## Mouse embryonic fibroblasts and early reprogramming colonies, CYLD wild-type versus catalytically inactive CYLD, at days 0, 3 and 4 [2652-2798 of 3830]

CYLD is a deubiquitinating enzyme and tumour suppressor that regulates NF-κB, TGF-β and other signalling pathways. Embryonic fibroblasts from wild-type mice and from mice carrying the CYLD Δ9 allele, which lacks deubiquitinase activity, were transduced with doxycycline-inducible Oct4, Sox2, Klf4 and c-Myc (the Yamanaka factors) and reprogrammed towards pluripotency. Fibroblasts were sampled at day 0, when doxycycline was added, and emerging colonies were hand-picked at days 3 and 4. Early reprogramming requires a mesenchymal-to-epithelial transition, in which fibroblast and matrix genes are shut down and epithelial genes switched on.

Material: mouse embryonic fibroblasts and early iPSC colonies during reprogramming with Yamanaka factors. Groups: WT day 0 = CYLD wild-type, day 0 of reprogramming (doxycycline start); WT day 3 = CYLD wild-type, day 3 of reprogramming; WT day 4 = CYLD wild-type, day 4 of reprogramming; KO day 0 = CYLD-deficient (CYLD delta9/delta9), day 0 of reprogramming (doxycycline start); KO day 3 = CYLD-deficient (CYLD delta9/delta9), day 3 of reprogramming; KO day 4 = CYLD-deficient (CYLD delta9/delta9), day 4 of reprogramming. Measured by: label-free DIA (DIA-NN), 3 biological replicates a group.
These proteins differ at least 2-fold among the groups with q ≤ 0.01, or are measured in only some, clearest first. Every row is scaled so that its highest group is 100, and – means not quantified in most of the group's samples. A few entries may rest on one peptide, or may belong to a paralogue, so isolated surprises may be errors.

- Pold3, DNA polymerase delta subunit 3; WT day 0 = 38, WT day 3 = 100, WT day 4 = 74, KO day 0 = 48, KO day 3 = 64, KO day 4 = 66
- Sec11a, Signal peptidase complex catalytic subunit SEC11A; WT day 0 = 39, WT day 3 = 48, WT day 4 = 50, KO day 0 = 83, KO day 3 = 100, KO day 4 = 86
- Arhgap12, Rho GTPase-activating protein 12; WT day 0 = 53, WT day 3 = 93, WT day 4 = 100, KO day 0 = 49, KO day 3 = 47, KO day 4 = 44
- Bcas3, BCAS3 microtubule associated cell migration factor; WT day 0 = 100, WT day 3 = 47, WT day 4 = 49, KO day 0 = –, KO day 3 = 42, KO day 4 = 38
- Cyp51a1, Lanosterol 14-alpha demethylase; WT day 0 = 77, WT day 3 = 43, WT day 4 = 45, KO day 0 = 100, KO day 3 = 45, KO day 4 = 38
- Srpra, Signal recognition particle receptor subunit alpha; WT day 0 = 92, WT day 3 = 38, WT day 4 = 54, KO day 0 = 100, KO day 3 = 62, KO day 4 = 61
- Fkbp14, Peptidyl-prolyl cis-trans isomerase FKBP14; WT day 0 = 90, WT day 3 = 34, WT day 4 = 43, KO day 0 = 100, KO day 3 = 66, KO day 4 = 70
- Il1rap, Interleukin-1 receptor accessory protein; WT day 0 = 100, WT day 3 = 43, WT day 4 = 46, KO day 0 = 98, KO day 3 = 71, KO day 4 = 57
- Sms, Spermine synthase; WT day 0 = 52, WT day 3 = 100, WT day 4 = 74, KO day 0 = 38, KO day 3 = 23, KO day 4 = 38
- Psma4, Proteasome subunit alpha type-4; WT day 0 = 66, WT day 3 = 100, WT day 4 = 100, KO day 0 = 50, KO day 3 = 60, KO day 4 = 51
- Aifm2, Ferroptosis suppressor protein 1; WT day 0 = 54, WT day 3 = 48, WT day 4 = 45, KO day 0 = 84, KO day 3 = 100, KO day 4 = 78
- Nmral1, NmrA-like family domain-containing protein 1; WT day 0 = 97, WT day 3 = 100, WT day 4 = 85, KO day 0 = 35, KO day 3 = 61, KO day 4 = 72
- Rpp40, Ribonuclease P protein subunit p40; WT day 0 = 35, WT day 3 = 100, WT day 4 = 74, KO day 0 = 35, KO day 3 = 76, KO day 4 = 91
- Gtpbp1, GTP-binding protein 1; WT day 0 = 76, WT day 3 = 94, WT day 4 = 100, KO day 0 = 45, KO day 3 = 72, KO day 4 = 82
- Ube2b, Ubiquitin-conjugating enzyme E2 B; WT day 0 = 44, WT day 3 = 96, WT day 4 = 100, KO day 0 = 23, KO day 3 = 34, KO day 4 = 28
- Stt3a, Dolichyl-diphosphooligosaccharide--protein glycosyltransferase subunit STT3A; WT day 0 = 62, WT day 3 = 38, WT day 4 = 44, KO day 0 = 100, KO day 3 = 80, KO day 4 = 67
- Dcaf5, DDB1- and CUL4-associated factor 5; WT day 0 = 91, WT day 3 = 51, WT day 4 = 61, KO day 0 = 100, KO day 3 = 52, KO day 4 = 41
- Clcn7, H(+)/Cl(-) exchange transporter 7; WT day 0 = 56, WT day 3 = 41, WT day 4 = 58, KO day 0 = 100, KO day 3 = 98, KO day 4 = 81
- Pacsin2, Protein kinase C and casein kinase substrate in neurons protein 2; WT day 0 = 76, WT day 3 = 93, WT day 4 = 100, KO day 0 = 56, KO day 3 = 55, KO day 4 = 50
- Ppil1, Peptidyl-prolyl cis-trans isomerase-like 1; WT day 0 = 39, WT day 3 = 100, WT day 4 = 87, KO day 0 = 68, KO day 3 = 88, KO day 4 = 86
- Gclm, Glutamate--cysteine ligase regulatory subunit; WT day 0 = 62, WT day 3 = 96, WT day 4 = 100, KO day 0 = 41, KO day 3 = 64, KO day 4 = 64
- Pibf1, Progesterone immunomodulatory-binding factor 1; WT day 0 = 80, WT day 3 = 36, WT day 4 = 25, KO day 0 = 100, KO day 3 = 29, KO day 4 = 59
- Mdh2, Malate dehydrogenase, mitochondrial; WT day 0 = 48, WT day 3 = 45, WT day 4 = 51, KO day 0 = 82, KO day 3 = 100, KO day 4 = 87
- Bard1, BRCA1-associated RING domain protein 1; WT day 0 = –, WT day 3 = 71, WT day 4 = 44, KO day 0 = 32, KO day 3 = 66, KO day 4 = 100
- Cnbp, CCHC-type zinc finger nucleic acid binding protein; WT day 0 = 58, WT day 3 = 96, WT day 4 = 100, KO day 0 = 44, KO day 3 = 57, KO day 4 = 50
- Coq5, 2-methoxy-6-polyprenyl-1,4-benzoquinol methylase, mitochondrial; WT day 0 = 40, WT day 3 = 74, WT day 4 = 66, KO day 0 = 58, KO day 3 = 89, KO day 4 = 100
- Snx2, Sorting nexin-2; WT day 0 = 75, WT day 3 = 100, WT day 4 = 99, KO day 0 = 44, KO day 3 = 67, KO day 4 = 52
- Stx18, Syntaxin-18; WT day 0 = 55, WT day 3 = 45, WT day 4 = 49, KO day 0 = 100, KO day 3 = 77, KO day 4 = 68
- Serbp1, SERPINE1 mRNA-binding protein 1; WT day 0 = 100, WT day 3 = 87, WT day 4 = 99, KO day 0 = 55, KO day 3 = 48, KO day 4 = 48
- Ifrd2, Interferon-related developmental regulator 2; WT day 0 = –, WT day 3 = 100, WT day 4 = 94, KO day 0 = 30, KO day 3 = 60, KO day 4 = 62
- Tcp1, T-complex protein 1 subunit alpha; WT day 0 = 47, WT day 3 = 100, WT day 4 = 90, KO day 0 = 40, KO day 3 = 66, KO day 4 = 59
- Snx30, Sorting nexin-30; WT day 0 = 100, WT day 3 = 42, WT day 4 = 52, KO day 0 = 39, KO day 3 = 53, KO day 4 = 49
- Tor2a, Torsin-2A; WT day 0 = 48, WT day 3 = 48, WT day 4 = 49, KO day 0 = 85, KO day 3 = 80, KO day 4 = 100
- Gpaa1, GPI-anchor transamidase component GPAA1; WT day 0 = 79, WT day 3 = 47, WT day 4 = 50, KO day 0 = 100, KO day 3 = 80, KO day 4 = 77
- Pola2, DNA polymerase alpha subunit B; WT day 0 = 74, WT day 3 = 100, WT day 4 = 79, KO day 0 = 43, KO day 3 = 62, KO day 4 = 67
- Q9CYI0, Protein Njmu-R1; WT day 0 = 100, WT day 3 = 64, WT day 4 = 79, KO day 0 = 78, KO day 3 = 57, KO day 4 = 42
- Esd, S-formylglutathione hydrolase; WT day 0 = 78, WT day 3 = 85, WT day 4 = 100, KO day 0 = 41, KO day 3 = 54, KO day 4 = 49
- Bax, Apoptosis regulator BAX; WT day 0 = 27, WT day 3 = 100, WT day 4 = 94, KO day 0 = 42, KO day 3 = 83, KO day 4 = 89
- Seh1l, Nucleoporin SEH1; WT day 0 = 50, WT day 3 = 70, WT day 4 = 68, KO day 0 = 66, KO day 3 = 97, KO day 4 = 100
- Mmp2, 72 kDa type IV collagenase; WT day 0 = 58, WT day 3 = 33, WT day 4 = 33, KO day 0 = 91, KO day 3 = 100, KO day 4 = 79
- Egfr, Epidermal growth factor receptor; WT day 0 = 59, WT day 3 = 38, WT day 4 = 36, KO day 0 = 100, KO day 3 = 76, KO day 4 = 62
- Copz2, Coatomer subunit zeta-2; WT day 0 = 100, WT day 3 = 39, WT day 4 = 80, KO day 0 = 45, KO day 3 = 52, KO day 4 = 28
- Snap23, Synaptosomal-associated protein 23; WT day 0 = 22, WT day 3 = 65, WT day 4 = 62, KO day 0 = 80, KO day 3 = 92, KO day 4 = 100
- Cox5a, Cytochrome c oxidase subunit 5A, mitochondrial; WT day 0 = 39, WT day 3 = 41, WT day 4 = 34, KO day 0 = 94, KO day 3 = 100, KO day 4 = 84
- Aqp5, Aquaporin-5; WT day 0 = 62, WT day 3 = 75, WT day 4 = 100, KO day 0 = –, KO day 3 = 52, KO day 4 = 30
- Nufip1, FMR1-interacting protein NUFIP1; WT day 0 = 44, WT day 3 = 78, WT day 4 = 54, KO day 0 = 45, KO day 3 = 87, KO day 4 = 100
- Top2b, DNA topoisomerase 2-beta; WT day 0 = 80, WT day 3 = 43, WT day 4 = 46, KO day 0 = 100, KO day 3 = 73, KO day 4 = 75
- Nfu1, NFU1 iron-sulfur cluster scaffold homolog, mitochondrial; WT day 0 = 66, WT day 3 = 42, WT day 4 = 39, KO day 0 = 91, KO day 3 = 100, KO day 4 = 91
- Eef1g, Elongation factor 1-gamma; WT day 0 = 79, WT day 3 = 97, WT day 4 = 100, KO day 0 = 50, KO day 3 = 55, KO day 4 = 54
- Pja2, E3 ubiquitin-protein ligase Praja-2; WT day 0 = 81, WT day 3 = 40, WT day 4 = 100, KO day 0 = –, KO day 3 = 25, KO day 4 = –
- Mapre1, Microtubule-associated protein RP/EB family member 1; WT day 0 = 47, WT day 3 = 93, WT day 4 = 100, KO day 0 = 42, KO day 3 = 49, KO day 4 = 53
- Trps1, Zinc finger transcription factor Trps1; WT day 0 = –, WT day 3 = 89, WT day 4 = 100, KO day 0 = –, KO day 3 = 26, KO day 4 = 56
- Tm9sf4, Transmembrane 9 superfamily member 4; WT day 0 = 57, WT day 3 = 41, WT day 4 = 54, KO day 0 = 100, KO day 3 = 86, KO day 4 = 85
- Uggt1, UDP-glucose:glycoprotein glucosyltransferase 1; WT day 0 = 69, WT day 3 = 46, WT day 4 = 44, KO day 0 = 100, KO day 3 = 87, KO day 4 = 77
- Cfdp1, Craniofacial development protein 1; WT day 0 = 37, WT day 3 = 100, WT day 4 = 86, KO day 0 = 46, KO day 3 = 43, KO day 4 = 44
- Eif4enif1, Eukaryotic translation initiation factor 4E transporter; WT day 0 = 99, WT day 3 = 96, WT day 4 = 100, KO day 0 = 39, KO day 3 = 55, KO day 4 = 63
- Hadha, Trifunctional enzyme subunit alpha, mitochondrial; WT day 0 = 62, WT day 3 = 43, WT day 4 = 49, KO day 0 = 100, KO day 3 = 77, KO day 4 = 70
- Lrrk2, Leucine-rich repeat serine/threonine-protein kinase 2; WT day 0 = 100, WT day 3 = 41, WT day 4 = 38, KO day 0 = 54, KO day 3 = 46, KO day 4 = 40
- Sqle, Squalene monooxygenase; WT day 0 = 94, WT day 3 = 31, WT day 4 = 40, KO day 0 = 100, KO day 3 = 29, KO day 4 = 38
- Clpb, Mitochondrial disaggregase; WT day 0 = 48, WT day 3 = 68, WT day 4 = 72, KO day 0 = 66, KO day 3 = 90, KO day 4 = 100
- Dpp7, Dipeptidyl peptidase 2; WT day 0 = 48, WT day 3 = 40, WT day 4 = 49, KO day 0 = 70, KO day 3 = 100, KO day 4 = 66
- Mtr, Methionine synthase; WT day 0 = 37, WT day 3 = 100, WT day 4 = 95, KO day 0 = –, KO day 3 = 67, KO day 4 = 67
- Heatr5b, HEAT repeat-containing protein 5B; WT day 0 = 100, WT day 3 = 81, WT day 4 = 91, KO day 0 = 48, KO day 3 = 61, KO day 4 = 60
- Cops3, COP9 signalosome complex subunit 3; WT day 0 = 66, WT day 3 = 100, WT day 4 = 98, KO day 0 = 43, KO day 3 = 60, KO day 4 = 50
- Pcgf5, Polycomb group RING finger protein 5; WT day 0 = –, WT day 3 = 71, WT day 4 = 47, KO day 0 = –, KO day 3 = 74, KO day 4 = 100
- Atp1a2/Atp1a1, Sodium/potassium-transporting ATPase subunit alpha-2; WT day 0 = 56, WT day 3 = 43, WT day 4 = 51, KO day 0 = 100, KO day 3 = 76, KO day 4 = 75
- Scamp1, Secretory carrier-associated membrane protein 1; WT day 0 = 64, WT day 3 = 37, WT day 4 = 47, KO day 0 = 100, KO day 3 = 66, KO day 4 = 63
- Ndufv2, NADH dehydrogenase [ubiquinone] flavoprotein 2, mitochondrial; WT day 0 = 74, WT day 3 = 59, WT day 4 = 43, KO day 0 = 100, KO day 3 = 92, KO day 4 = 86
- Ccm2, Cerebral cavernous malformations protein 2 homolog; WT day 0 = 100, WT day 3 = 37, WT day 4 = 25, KO day 0 = 27, KO day 3 = 45, KO day 4 = 27
- Lims1, LIM and senescent cell antigen-like-containing domain protein 1; WT day 0 = 100, WT day 3 = 71, WT day 4 = 67, KO day 0 = 62, KO day 3 = 58, KO day 4 = 45
- B4galt3, Beta-1,4-galactosyltransferase 3; WT day 0 = 88, WT day 3 = –, WT day 4 = –, KO day 0 = 100, KO day 3 = 61, KO day 4 = 25
- Xxylt1, Xyloside xylosyltransferase 1; WT day 0 = 35, WT day 3 = 43, WT day 4 = 38, KO day 0 = 86, KO day 3 = 100, KO day 4 = 70
- Sumf2, Inactive C-alpha-formylglycine-generating enzyme 2; WT day 0 = 50, WT day 3 = 47, WT day 4 = 45, KO day 0 = 100, KO day 3 = 62, KO day 4 = 61
- Uba5, Ubiquitin-like modifier-activating enzyme 5; WT day 0 = 86, WT day 3 = 72, WT day 4 = 100, KO day 0 = 66, KO day 3 = 45, KO day 4 = 44
- Cdk5rap3, CDK5 regulatory subunit-associated protein 3; WT day 0 = 71, WT day 3 = 39, WT day 4 = 48, KO day 0 = 100, KO day 3 = 54, KO day 4 = 52
- Ap4m1, AP-4 complex subunit mu-1; WT day 0 = 31, WT day 3 = 100, WT day 4 = 85, KO day 0 = –, KO day 3 = 28, KO day 4 = 29
- Ktn1, Kinectin; WT day 0 = 55, WT day 3 = 48, WT day 4 = 51, KO day 0 = 100, KO day 3 = 68, KO day 4 = 69
- Bcl7b, B-cell CLL/lymphoma 7 protein family member B; WT day 0 = 45, WT day 3 = 42, WT day 4 = 32, KO day 0 = 100, KO day 3 = 59, KO day 4 = 61
- Lrpap1, Alpha-2-macroglobulin receptor-associated protein; WT day 0 = 44, WT day 3 = 69, WT day 4 = 75, KO day 0 = 100, KO day 3 = 97, KO day 4 = 76
- Ndufaf2, NADH dehydrogenase [ubiquinone] 1 alpha subcomplex assembly factor 2; WT day 0 = 60, WT day 3 = 42, WT day 4 = 53, KO day 0 = 79, KO day 3 = 100, KO day 4 = 94
- Itfg1, T-cell immunomodulatory protein; WT day 0 = 35, WT day 3 = 45, WT day 4 = 62, KO day 0 = 100, KO day 3 = 99, KO day 4 = 88
- Msrb2, Methionine-R-sulfoxide reductase B2, mitochondrial; WT day 0 = –, WT day 3 = 42, WT day 4 = 51, KO day 0 = 96, KO day 3 = 100, KO day 4 = 85
- Ddx49, Probable ATP-dependent RNA helicase DDX49; WT day 0 = 44, WT day 3 = 64, WT day 4 = 55, KO day 0 = 43, KO day 3 = 67, KO day 4 = 100
- Gmpr2, GMP reductase 2; WT day 0 = 39, WT day 3 = 90, WT day 4 = 100, KO day 0 = 47, KO day 3 = 57, KO day 4 = 50
- Slc7a1, High affinity cationic amino acid transporter 1; WT day 0 = 44, WT day 3 = 87, WT day 4 = 80, KO day 0 = 56, KO day 3 = 89, KO day 4 = 100
- Plpbp, Pyridoxal phosphate homeostasis protein; WT day 0 = 65, WT day 3 = 88, WT day 4 = 100, KO day 0 = 42, KO day 3 = 60, KO day 4 = 60
- Alg10b, Dol-P-Glc:Glc(2)Man(9)GlcNAc(2)-PP-Dol alpha-1,2-glucosyltransferase; WT day 0 = 64, WT day 3 = 41, WT day 4 = 46, KO day 0 = 100, KO day 3 = 83, KO day 4 = 82
- Sucla2, Succinate--CoA ligase [ADP-forming] subunit beta, mitochondrial; WT day 0 = 55, WT day 3 = 44, WT day 4 = 48, KO day 0 = 96, KO day 3 = 100, KO day 4 = 86
- Ccdc90b, Coiled-coil domain-containing protein 90B, mitochondrial; WT day 0 = 100, WT day 3 = 42, WT day 4 = 34, KO day 0 = 64, KO day 3 = 82, KO day 4 = 68
- Ccs, Copper chaperone for superoxide dismutase; WT day 0 = 68, WT day 3 = 54, WT day 4 = 100, KO day 0 = 37, KO day 3 = 54, KO day 4 = 46
- Jup, Junction plakoglobin; WT day 0 = 65, WT day 3 = 42, WT day 4 = 100, KO day 0 = 83, KO day 3 = 46, KO day 4 = 43
- Ints4, Integrator complex subunit 4; WT day 0 = 45, WT day 3 = 83, WT day 4 = 71, KO day 0 = 82, KO day 3 = 99, KO day 4 = 100
- Ttc1, Tetratricopeptide repeat protein 1; WT day 0 = 42, WT day 3 = 100, WT day 4 = 71, KO day 0 = 31, KO day 3 = 82, KO day 4 = 87
- Dock9, Dedicator of cytokinesis protein 9; WT day 0 = 45, WT day 3 = 87, WT day 4 = 100, KO day 0 = 55, KO day 3 = 55, KO day 4 = 56
- Prmt3, Protein arginine N-methyltransferase 3; WT day 0 = 70, WT day 3 = 100, WT day 4 = 80, KO day 0 = 40, KO day 3 = 53, KO day 4 = 57
- Zfpl1, Zinc finger protein-like 1; WT day 0 = 56, WT day 3 = 42, WT day 4 = 46, KO day 0 = 100, KO day 3 = 68, KO day 4 = 54
- Phykpl, 5-phosphohydroxy-L-lysine phospho-lyase; WT day 0 = –, WT day 3 = 73, WT day 4 = 100, KO day 0 = –, KO day 3 = 49, KO day 4 = 32
- Prmt9, Protein arginine N-methyltransferase 9; WT day 0 = 44, WT day 3 = 100, WT day 4 = 100, KO day 0 = 44, KO day 3 = 69, KO day 4 = 65
- Ppp2cb/Ppp2ca, Serine/threonine-protein phosphatase 2A catalytic subunit beta isoform; WT day 0 = 71, WT day 3 = 85, WT day 4 = 100, KO day 0 = 50, KO day 3 = 66, KO day 4 = 55
- Stk3/Stk4, Serine/threonine-protein kinase 3; WT day 0 = 43, WT day 3 = 100, WT day 4 = 99, KO day 0 = 40, KO day 3 = 88, KO day 4 = 81
- Tmed9, Transmembrane emp24 domain-containing protein 9; WT day 0 = 100, WT day 3 = 32, WT day 4 = 48, KO day 0 = 80, KO day 3 = 62, KO day 4 = 61
- Znf512, Zinc finger protein 512; WT day 0 = 44, WT day 3 = 48, WT day 4 = 50, KO day 0 = 52, KO day 3 = 83, KO day 4 = 100
- Map4k5, Mitogen-activated protein kinase kinase kinase kinase 5; WT day 0 = 100, WT day 3 = 58, WT day 4 = 82, KO day 0 = 59, KO day 3 = 48, KO day 4 = 46
- Dnajc25, DnaJ homolog subfamily C member 25; WT day 0 = 89, WT day 3 = 34, WT day 4 = 42, KO day 0 = 100, KO day 3 = 45, KO day 4 = 51
- Cct6a/Cct6b, T-complex protein 1 subunit zeta; WT day 0 = 52, WT day 3 = 95, WT day 4 = 100, KO day 0 = 41, KO day 3 = 80, KO day 4 = 65
- Ppp6c, Serine/threonine-protein phosphatase 6 catalytic subunit; WT day 0 = 61, WT day 3 = 100, WT day 4 = 93, KO day 0 = 48, KO day 3 = 72, KO day 4 = 64
- Ywhag, 14-3-3 protein gamma; WT day 0 = 45, WT day 3 = 98, WT day 4 = 100, KO day 0 = 40, KO day 3 = 48, KO day 4 = 37
- Uqcrq, Cytochrome b-c1 complex subunit 8; WT day 0 = 93, WT day 3 = 43, WT day 4 = 48, KO day 0 = 94, KO day 3 = 100, KO day 4 = 98
- Tmem160, Transmembrane protein 160; WT day 0 = 60, WT day 3 = 34, WT day 4 = 40, KO day 0 = 100, KO day 3 = 85, KO day 4 = 61
- Gpd2, Glycerol-3-phosphate dehydrogenase, mitochondrial; WT day 0 = 55, WT day 3 = 42, WT day 4 = 54, KO day 0 = 100, KO day 3 = 79, KO day 4 = 78
- Mrps22, Small ribosomal subunit protein mS22; WT day 0 = 49, WT day 3 = 60, WT day 4 = 61, KO day 0 = 61, KO day 3 = 94, KO day 4 = 100
- Alg11, GDP-Man:Man(3)GlcNAc(2)-PP-Dol alpha-1,2-mannosyltransferase; WT day 0 = 59, WT day 3 = 41, WT day 4 = 41, KO day 0 = 100, KO day 3 = 62, KO day 4 = 58
- Ptpmt1, Phosphatidylglycerophosphatase and protein-tyrosine phosphatase 1; WT day 0 = 59, WT day 3 = 69, WT day 4 = 71, KO day 0 = 42, KO day 3 = 77, KO day 4 = 100
- Mtmr1, Phosphatidylinositol-3-phosphate phosphatase MTMR1; WT day 0 = 100, WT day 3 = 62, WT day 4 = 47, KO day 0 = –, KO day 3 = 45, KO day 4 = 29
- Asap2, Arf-GAP with SH3 domain, ANK repeat and PH domain-containing protein 2; WT day 0 = 58, WT day 3 = 81, WT day 4 = 100, KO day 0 = 96, KO day 3 = 42, KO day 4 = 43
- Raly, RNA-binding protein Raly; WT day 0 = 54, WT day 3 = 54, WT day 4 = 47, KO day 0 = 82, KO day 3 = 95, KO day 4 = 100
- Ghdc, GH3 domain-containing protein; WT day 0 = 100, WT day 3 = 37, WT day 4 = 43, KO day 0 = 87, KO day 3 = 65, KO day 4 = 67
- Aldh1a1/Aldh2/Aldh1b1, Aldehyde dehydrogenase 1A1; WT day 0 = 100, WT day 3 = 29, WT day 4 = 45, KO day 0 = 75, KO day 3 = 57, KO day 4 = 52
- Nedd8, Ubiquitin-like protein NEDD8; WT day 0 = 27, WT day 3 = 100, WT day 4 = 98, KO day 0 = 33, KO day 3 = 41, KO day 4 = 38
- Tcaf2, TRPM8 channel-associated factor 2; WT day 0 = 100, WT day 3 = 44, WT day 4 = 65, KO day 0 = 86, KO day 3 = 70, KO day 4 = 76
- Sik3, Serine/threonine-protein kinase SIK3; WT day 0 = 100, WT day 3 = 59, WT day 4 = 67, KO day 0 = 55, KO day 3 = 41, KO day 4 = 48
- Mettl6, tRNA N(3)-cytidine methyltransferase METTL6; WT day 0 = 93, WT day 3 = 50, WT day 4 = 52, KO day 0 = 100, KO day 3 = 44, KO day 4 = 42
- Cct2, T-complex protein 1 subunit beta; WT day 0 = 40, WT day 3 = 100, WT day 4 = 84, KO day 0 = 41, KO day 3 = 64, KO day 4 = 60
- Fbxl6, F-box/LRR-repeat protein 6; WT day 0 = –, WT day 3 = 61, WT day 4 = 41, KO day 0 = –, KO day 3 = 94, KO day 4 = 100
- Cemip2, Cell surface hyaluronidase; WT day 0 = 94, WT day 3 = 45, WT day 4 = 51, KO day 0 = 100, KO day 3 = 52, KO day 4 = 50
- Pcbd2, Pterin-4-alpha-carbinolamine dehydratase 2; WT day 0 = 50, WT day 3 = 51, WT day 4 = 45, KO day 0 = 100, KO day 3 = 86, KO day 4 = 67
- Rpn1, Dolichyl-diphosphooligosaccharide--protein glycosyltransferase subunit 1; WT day 0 = 75, WT day 3 = 43, WT day 4 = 56, KO day 0 = 100, KO day 3 = 83, KO day 4 = 82
- Atp6v0a1, V-type proton ATPase 116 kDa subunit a 1; WT day 0 = 95, WT day 3 = 40, WT day 4 = 66, KO day 0 = 100, KO day 3 = 58, KO day 4 = 54
- Ccdc47, PAT complex subunit CCDC47; WT day 0 = 50, WT day 3 = 49, WT day 4 = 52, KO day 0 = 100, KO day 3 = 78, KO day 4 = 77
- Cmtr1, Cap-specific mRNA (nucleoside-2'-O-)-methyltransferase 1; WT day 0 = 100, WT day 3 = 53, WT day 4 = 52, KO day 0 = 67, KO day 3 = 56, KO day 4 = 48
- Dnaaf10, Dynein axonemal assembly factor 10; WT day 0 = 78, WT day 3 = 92, WT day 4 = 100, KO day 0 = 45, KO day 3 = 63, KO day 4 = 60
- Atp5mf, ATP synthase F(0) complex subunit f, mitochondrial; WT day 0 = 51, WT day 3 = 53, WT day 4 = 45, KO day 0 = 86, KO day 3 = 91, KO day 4 = 100
- C1qtnf1, Complement C1q tumor necrosis factor-related protein 1; WT day 0 = –, WT day 3 = 24, WT day 4 = 25, KO day 0 = –, KO day 3 = 100, KO day 4 = 70
- Uqcc5, Ubiquinol-cytochrome c reductase complex assembly factor 5; WT day 0 = 44, WT day 3 = 62, WT day 4 = 64, KO day 0 = 58, KO day 3 = 84, KO day 4 = 100
- Hnrnpdl, Heterogeneous nuclear ribonucleoprotein D-like; WT day 0 = 100, WT day 3 = 39, WT day 4 = 43, KO day 0 = 62, KO day 3 = 37, KO day 4 = 45
- Orc3, Origin recognition complex subunit 3; WT day 0 = 44, WT day 3 = 64, WT day 4 = 47, KO day 0 = 58, KO day 3 = 70, KO day 4 = 100
- Wasf1, Actin-binding protein WASF1; WT day 0 = 60, WT day 3 = 100, WT day 4 = 84, KO day 0 = 30, KO day 3 = –, KO day 4 = 48
- Ppp2r5e, Serine/threonine-protein phosphatase 2A 56 kDa regulatory subunit epsilon isoform; WT day 0 = 86, WT day 3 = 90, WT day 4 = 100, KO day 0 = 47, KO day 3 = 48, KO day 4 = 52
- Alkbh5, RNA demethylase ALKBH5; WT day 0 = 100, WT day 3 = 93, WT day 4 = 92, KO day 0 = 65, KO day 3 = 51, KO day 4 = 45
- Plekhb2, Pleckstrin homology domain-containing family B member 2; WT day 0 = 67, WT day 3 = 40, WT day 4 = 51, KO day 0 = 100, KO day 3 = 74, KO day 4 = 72
- Trmt1, tRNA (guanine(26)-N(2))-dimethyltransferase; WT day 0 = 100, WT day 3 = 94, WT day 4 = 89, KO day 0 = 45, KO day 3 = 51, KO day 4 = 48
- Rnf4, E3 ubiquitin-protein ligase RNF4; WT day 0 = 63, WT day 3 = 100, WT day 4 = 74, KO day 0 = 35, KO day 3 = 48, KO day 4 = 37
- Thnsl1, Threonine synthase-like 1; WT day 0 = 40, WT day 3 = 41, WT day 4 = 42, KO day 0 = 100, KO day 3 = 94, KO day 4 = 73
- Ylpm1, YLP motif-containing protein 1; WT day 0 = 56, WT day 3 = 47, WT day 4 = 49, KO day 0 = 100, KO day 3 = 66, KO day 4 = 74
- Tmem41b, Transmembrane protein 41B; WT day 0 = 86, WT day 3 = 35, WT day 4 = 45, KO day 0 = 100, KO day 3 = 67, KO day 4 = 59
- Vdac1, Non-selective voltage-gated ion channel VDAC1; WT day 0 = 49, WT day 3 = 63, WT day 4 = 67, KO day 0 = 66, KO day 3 = 100, KO day 4 = 99
- Emc10, ER membrane protein complex subunit 10; WT day 0 = 48, WT day 3 = 50, WT day 4 = 46, KO day 0 = 100, KO day 3 = 86, KO day 4 = 78